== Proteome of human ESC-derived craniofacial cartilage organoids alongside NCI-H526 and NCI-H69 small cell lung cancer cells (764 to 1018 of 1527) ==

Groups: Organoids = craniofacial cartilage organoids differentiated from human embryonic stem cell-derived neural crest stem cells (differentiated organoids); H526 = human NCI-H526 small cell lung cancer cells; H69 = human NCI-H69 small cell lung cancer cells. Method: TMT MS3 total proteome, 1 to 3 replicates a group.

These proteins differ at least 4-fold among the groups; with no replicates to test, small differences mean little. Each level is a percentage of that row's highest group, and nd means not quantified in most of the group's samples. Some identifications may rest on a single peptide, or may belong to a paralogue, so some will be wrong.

symbol	name	Organoids	H526	H69
SQOR	Sulfide:quinone oxidoreductase, mitochondrial	57	18	100
EWSR1	RNA-binding protein EWS	18	100	90
MANBA	Beta-mannosidase	100	17	9
MADD	MAP kinase-activating death domain protein	17	31	100
WFS1	Wolframin	100	37	16
MAN2B1	Lysosomal alpha-mannosidase	100	13	17
GATAD2B	Transcriptional repressor p66-beta	14	100	66
RABL3	Rab-like protein 3	53	100	21
SPR	Sepiapterin reductase	21	100	33
RRM2B	Ribonucleoside-diphosphate reductase subunit M2 B	100	80	22
DKK1	Dickkopf-related protein 1	100	<1	<1
ELOA	Elongin-A	16	100	45
MACROD1	ADP-ribose glycohydrolase MACROD1	24	100	13
CACNA2D2	Voltage-dependent calcium channel subunit alpha-2/delta-2	49	100	19
SCG2	Secretogranin-2	83	2	100
AKAP1	A-kinase anchor protein 1, mitochondrial	16	79	100
SPOCK2	Testican-2	100	2	10
SCML2	Sex comb on midleg-like protein 2	20	100	55
ANOS1	Anosmin-1	100	4	10
SMARCD1	SWI/SNF-related matrix-associated actin-dependent regulator of chromatin subfamily D member 1	22	92	100
WDHD1	WD repeat and HMG-box DNA-binding protein 1	15	100	95
NIBAN2	Protein Niban 2	74	19	100
GSE1	Genetic suppressor element 1	10	86	100
DAG1	Dystroglycan 1	100	13	26
DMD	Dystrophin	100	4	34
NID2	Nidogen-2	100	7	12
CALD1	Caldesmon	66	100	5
RRM2	Ribonucleoside-diphosphate reductase subunit M2	7	61	100
SGTB	Small glutamine-rich tetratricopeptide repeat-containing protein beta	37	21	100
BTF3L4	Transcription factor BTF3 homolog 4	21	100	38
TUBB6	Tubulin beta-6 chain	100	7	8
MOXD1	DBH-like monooxygenase protein 1	100	3	5
ACSL1	Long-chain-fatty-acid--CoA ligase 1	91	100	17
CPXM1	Probable carboxypeptidase X1	100	1	1
CHAF1B	Chromatin assembly factor 1 subunit B	11	34	100
SPON2	Spondin-2	100	12	11
EIF1AX	Eukaryotic translation initiation factor 1A, X-chromosomal	22	92	100
MT3	Metallothionein-3	77	100	14
DCN	Decorin	100	3	2
QSER1	Glutamine and serine-rich protein 1	22	84	100
KIF23	Kinesin-like protein KIF23	13	100	61
GNPNAT1	Glucosamine 6-phosphate N-acetyltransferase	17	80	100
USP36	Ubiquitin carboxyl-terminal hydrolase 36	18	72	100
SFRP1	Secreted frizzled-related protein 1	100	2	2
RAB10	Ras-related protein Rab-10	100	62	24
PLS1	Plastin-1	7	100	43
ZCCHC8	Zinc finger CCHC domain-containing protein 8	19	100	80
ZPR1	Zinc finger protein ZPR1	24	100	57
MTTP	Microsomal triglyceride transfer protein large subunit	100	3	2
SNW1	SNW domain-containing protein 1	16	91	100
CACNA2D1	Voltage-dependent calcium channel subunit alpha-2/delta-1	68	2	100
RAB11FIP1	Rab11 family-interacting protein 1	21	64	100
CHGA	Chromogranin-A	5	56	100
ALG11	GDP-Man:Man(3)GlcNAc(2)-PP-Dol alpha-1,2-mannosyltransferase	100	44	21
SEC23A	Protein transport protein Sec23A	100	21	58
CYB5R4	Cytochrome b5 reductase 4	24	41	100
IDUA	Alpha-L-iduronidase	100	17	6
TLE3	Transducin-like enhancer protein 3	9	100	36
NEK6	Serine/threonine-protein kinase Nek6	100	24	33
NADK2	NAD kinase 2, mitochondrial	100	40	13
CARD11	Caspase recruitment domain-containing protein 11	100	9	7
PTGR1	Prostaglandin reductase 1	23	100	7
ADH1B	All-trans-retinol dehydrogenase [NAD(+)] ADH1B	3	2	100
CHN2	Beta-chimaerin	14	100	60
PIPOX	Peroxisomal sarcosine oxidase	39	7	100
NUDT12	NAD-capped RNA hydrolase NUDT12	61	11	100
GSPT2	Eukaryotic peptide chain release factor GTP-binding subunit ERF3B	100	28	3
ARID3A	AT-rich interactive domain-containing protein 3A	14	100	24
NNMT	Nicotinamide N-methyltransferase	100	3	3
IFIT5	Interferon-induced protein with tetratricopeptide repeats 5	100	27	8
CEP350	Centrosome-associated protein 350	13	80	100
NRBP2	Nuclear receptor-binding protein 2	100	24	15
PRKAR2B	cAMP-dependent protein kinase type II-beta regulatory subunit	100	83	8
TAX1BP3	Tax1-binding protein 3	100	19	20
RASSF2	Ras association domain-containing protein 2	100	10	3
DLG2	Disks large homolog 2	10	86	100
SH3PXD2A	SH3 and PX domain-containing protein 2A	100	18	13
SRR	Serine racemase	100	13	14
STC1	Stanniocalcin-1	21	9	100
COCH	Cochlin	47	12	100
MBOAT7	Membrane-bound acylglycerophosphatidylinositol O-acyltransferase MBOAT7	100	59	16
REPIN1	DNA-binding protein REPIN1	12	100	79
FAH	Fumarylacetoacetase	17	100	3
MAPK8IP3	C-Jun-amino-terminal kinase-interacting protein 3	100	19	98
FUT11	GDP-fucose protein O-fucosyltransferase 4	100	19	4
GPATCH1	G patch domain-containing protein 1	13	100	57
NFIX	Nuclear factor 1 X-type	100	4	21
NOTCH3	Neurogenic locus notch homolog protein 3	100	9	4
SPATS2L	SPATS2-like protein	70	100	7
DHPS	Deoxyhypusine synthase	11	34	100
SEC61B	Protein transport protein Sec61 subunit beta	100	27	23
PTBP2	Polypyrimidine tract-binding protein 2	39	100	7
PLCD1	1-phosphatidylinositol 4,5-bisphosphate phosphodiesterase delta-1	100	4	2
ELAVL3	ELAV-like protein 3	26	6	100
DOCK1	Dedicator of cytokinesis protein 1	100	16	6
SLFN5	Schlafen family member 5	100	15	4
NCBP2	Nuclear cap-binding protein subunit 2	22	69	100
CTHRC1	Collagen triple helix repeat-containing protein 1	20	5	100
CDH11	Cadherin-11	100	3	2
NCOR2	Nuclear receptor corepressor 2	24	56	100
PLEKHA7	Pleckstrin homology domain-containing family A member 7	17	100	46
UBE2V2	Ubiquitin-conjugating enzyme E2 variant 2	20	93	100
DLGAP5	Disks large-associated protein 5	13	24	100
MINK1	Misshapen-like kinase 1	100	39	21
CLSTN1	Calsyntenin-1	100	14	18
SGCD	Delta-sarcoglycan	100	4	13
KLHL14	Kelch-like protein 14	5	13	100
RNASET2	Ribonuclease T2	27	100	6
PFN2	Profilin-2	100	16	28
TRIR	Telomerase RNA component interacting RNase	10	61	100
POGLUT3	Protein O-glucosyltransferase 3	100	12	22
EXOC6B	Exocyst complex component 6B	100	26	16
SBNO1	Protein strawberry notch homolog 1	15	55	100
CYTL1	Cytokine-like protein 1	100	2	2
NT5DC3	5'-nucleotidase domain-containing protein 3	20	52	100
GAP43	Neuromodulin	100	1	7
SPART	Spartin	100	49	16
TMX2	Thioredoxin-related transmembrane protein 2	100	74	23
SDCBP	Syntenin-1	100	13	23
SH3BGRL	Adapter SH3BGRL	69	100	7
PAWR	PRKC apoptosis WT1 regulator protein	9	100	79
CRABP1	Cellular retinoic acid-binding protein 1	100	7	6
PLIN2	Perilipin-2	100	17	35
HERC4	Probable E3 ubiquitin-protein ligase HERC4	100	66	23
KIF20A	Kinesin-like protein KIF20A	14	56	100
MFGE8	Lactadherin	100	22	6
TSPAN6	Tetraspanin-6	100	4	31
NEU1	Sialidase-1	100	13	6
WDR19	WD repeat-containing protein 19	100	20	18
CXCR4	C-X-C chemokine receptor type 4	13	5	100
AIF1L	Allograft inflammatory factor 1-like	15	100	25
IVNS1ABP	Influenza virus NS1A-binding protein	21	73	100
WDR70	WD repeat-containing protein 70	22	100	50
GGCX	Vitamin K-dependent gamma-carboxylase	100	17	15
IL1RAP	Interleukin-1 receptor accessory protein	100	11	6
SLC25A20	Mitochondrial carnitine/acylcarnitine carrier protein	100	65	22
VGF	Neurosecretory protein VGF	25	19	100
POLRMT	DNA-directed RNA polymerase, mitochondrial	21	47	100
NEDD4L	E3 ubiquitin-protein ligase NEDD4-like	20	34	100
IGFBP2	Insulin-like growth factor-binding protein 2	62	15	100
PQBP1	Polyglutamine-binding protein 1	9	100	84
HSPA12A	Heat shock 70 kDa protein 12A	100	18	70
MCFD2	Multiple coagulation factor deficiency protein 2	100	27	10
GSTM1	Glutathione S-transferase Mu 1	100	6	3
PFDN5	Prefoldin subunit 5	19	100	39
PHYH	Phytanoyl-CoA dioxygenase, peroxisomal	100	61	7
STARD10	START domain-containing protein 10	19	100	77
CA2	Carbonic anhydrase 2	100	4	4
CAPS	Calcyphosin	47	8	100
TRMT6	tRNA (adenine(58)-N(1))-methyltransferase non-catalytic subunit TRM6	22	100	95
SLC39A7	Zinc transporter SLC39A7	100	14	31
IFITM3	Interferon-induced transmembrane protein 3	100	8	8
SMAP	Small acidic protein	9	100	62
DDAH1	N(G),N(G)-dimethylarginine dimethylaminohydrolase 1	62	100	14
GGACT	Gamma-glutamylaminecyclotransferase	2	2	100
CCDC124	Coiled-coil domain-containing protein 124	24	59	100
JAGN1	Protein jagunal homolog 1	100	20	24
RAB13	Ras-related protein Rab-13	100	59	21
TSKU	Tsukushi	100	6	12
CTSA	Lysosomal protective protein	100	16	5
SMNDC1	Survival of motor neuron-related-splicing factor 30	15	100	72
DNAJC25	DnaJ homolog subfamily C member 25	100	17	17
RCOR1	REST corepressor 1	21	100	92
ERLEC1	Endoplasmic reticulum lectin 1	100	49	22
PPP4R1	Serine/threonine-protein phosphatase 4 regulatory subunit 1	58	24	100
SMARCE1	SWI/SNF-related matrix-associated actin-dependent regulator of chromatin subfamily E member 1	23	100	72
MAP2	Microtubule-associated protein 2	100	21	87
AS3MT	Arsenite methyltransferase	100	41	8
DOCK6	Dedicator of cytokinesis protein 6	85	100	22
DDI2	Protein DDI1 homolog 2	24	100	33
CD47	Leukocyte surface antigen CD47	85	25	100
PCM1	Pericentriolar material 1 protein	21	49	100
AMPH	Amphiphysin	25	4	100
IRF2BP2	Interferon regulatory factor 2-binding protein 2	5	44	100
FLYWCH2	FLYWCH family member 2	15	100	78
ZMAT2	Zinc finger matrin-type protein 2	18	100	75
LAMB2	Laminin subunit beta-2	100	6	5
SPCS1	Signal peptidase complex subunit 1	100	25	21
SOSTDC1	Sclerostin domain-containing protein 1	100	12	5
CDCA5	Sororin	7	28	100
APIP	Methylthioribulose-1-phosphate dehydratase	11	100	87
LPP	Lipoma-preferred partner	100	51	11
CGGBP1	CGG triplet repeat-binding protein 1	19	100	62
ZC3H4	Zinc finger CCCH domain-containing protein 4	15	100	91
NCAPG2	Condensin-2 complex subunit G2	21	44	100
UTRN	Utrophin	100	7	39
SERPINE1	Plasminogen activator inhibitor 1	100	1	2
ITM2B	Integral membrane protein 2B	100	16	12
PRSS23	Serine protease 23	100	5	5
PHAX	Phosphorylated adapter RNA export protein	14	59	100
BAG1	BAG family molecular chaperone regulator 1	23	52	100
SCAF11	Protein SCAF11	16	68	100
CAVIN1	Caveolae-associated protein 1	100	6	7
PSD2	PH and SEC7 domain-containing protein 2	10	100	3
KDM4A	Lysine-specific demethylase 4A	12	100	25
CD9	CD9 antigen	71	100	18
MAN2A1	Alpha-mannosidase 2	100	15	28
CADM1	Cell adhesion molecule 1	17	76	100
PDPR	Pyruvate dehydrogenase phosphatase regulatory subunit, mitochondrial	100	27	16
MIX23	Protein MIX23	15	100	25
NUFIP2	FMR1-interacting protein NUFIP2	22	63	100
IFI30	Gamma-interferon-inducible lysosomal thiol reductase	7	100	56
RPUSD2	Pseudouridylate synthase RPUSD2	16	45	100
SLC27A3	Long-chain fatty acid transport protein 3	28	18	100
CNTN1	Contactin-1	33	4	100
NOVA2	RNA-binding protein Nova-2	100	51	13
MFAP4	Microfibril-associated glycoprotein 4	100	2	3
SNX8	Sorting nexin-8	100	32	22
LPL	Lipoprotein lipase	100	10	7
EGFL7	Epidermal growth factor-like protein 7	100	4	4
MTR	Methionine synthase	100	12	30
HLA-A	HLA class I histocompatibility antigen, A alpha chain	93	100	20
IFIT3	Interferon-induced protein with tetratricopeptide repeats 3	100	5	3
DPYD	Dihydropyrimidine dehydrogenase [NADP(+)]	92	9	100
TAP2	Antigen peptide transporter 2	55	100	5
GALK2	N-acetylgalactosamine kinase	20	43	100
RAD23A	UV excision repair protein RAD23 homolog A	18	65	100
GLIPR2	Golgi-associated plant pathogenesis-related protein 1	100	3	2
ITPKB	Inositol-trisphosphate 3-kinase B	100	5	31
SYTL4	Synaptotagmin-like protein 4	5	2	100
PTS	6-pyruvoyl tetrahydrobiopterin synthase	11	100	36
STOM	Stomatin	100	7	8
RAP1GAP2	Rap1 GTPase-activating protein 2	18	100	24
PTPN6	Tyrosine-protein phosphatase non-receptor type 6	4	100	59
FAM114A1	Protein NOXP20	100	5	3
FMNL2	Formin-like protein 2	100	75	10
DUT	Deoxyuridine 5'-triphosphate nucleotidohydrolase, mitochondrial	8	69	100
EXT2	Exostosin-2	100	22	51
MAP1LC3B	Microtubule-associated protein 1 light chain 3 beta	100	12	47
RAB30	Ras-related protein Rab-30	43	6	100
SRGAP3	SLIT-ROBO Rho GTPase-activating protein 3	100	23	27
H2AC21	Histone H2A type 2-B	100	33	8
FKBP11	Peptidyl-prolyl cis-trans isomerase FKBP11	25	100	33
COL8A1	Collagen alpha-1(VIII) chain	100	2	1
PADI2	Protein-arginine deiminase type-2	8	100	1
NTM	Neurotrimin	100	5	59
USP3	Ubiquitin carboxyl-terminal hydrolase 3	20	81	100
CD200	OX-2 membrane glycoprotein	100	10	2
ARPP19	cAMP-regulated phosphoprotein 19	18	85	100
SPNS1	Protein spinster homolog 1	100	24	29
TTN	Titin	100	21	59
CARHSP1	Calcium-regulated heat-stable protein 1	49	16	100
DHRS7B	Dehydrogenase/reductase SDR family member 7B	100	25	20
CAMSAP3	Calmodulin-regulated spectrin-associated protein 3	25	84	100
UBE2K	Ubiquitin-conjugating enzyme E2 K	16	100	57
FRZB	Secreted frizzled-related protein 3	100	5	5
PDRG1	p53 and DNA damage-regulated protein 1	20	100	75
CBR4	3-oxoacyl-[acyl-carrier-protein] reductase	61	100	21
PTGES	Prostaglandin E synthase	100	8	4
MORF4L2	Mortality factor 4-like protein 2	11	75	100
LMF2	Lipase maturation factor 2	100	10	61
SCLY	Selenocysteine lyase	20	100	42
ARMCX1	Armadillo repeat-containing X-linked protein 1	100	4	9
SPATS2	Spermatogenesis-associated serine-rich protein 2	14	61	100
ERGIC2	Endoplasmic reticulum-Golgi intermediate compartment protein 2	100	37	22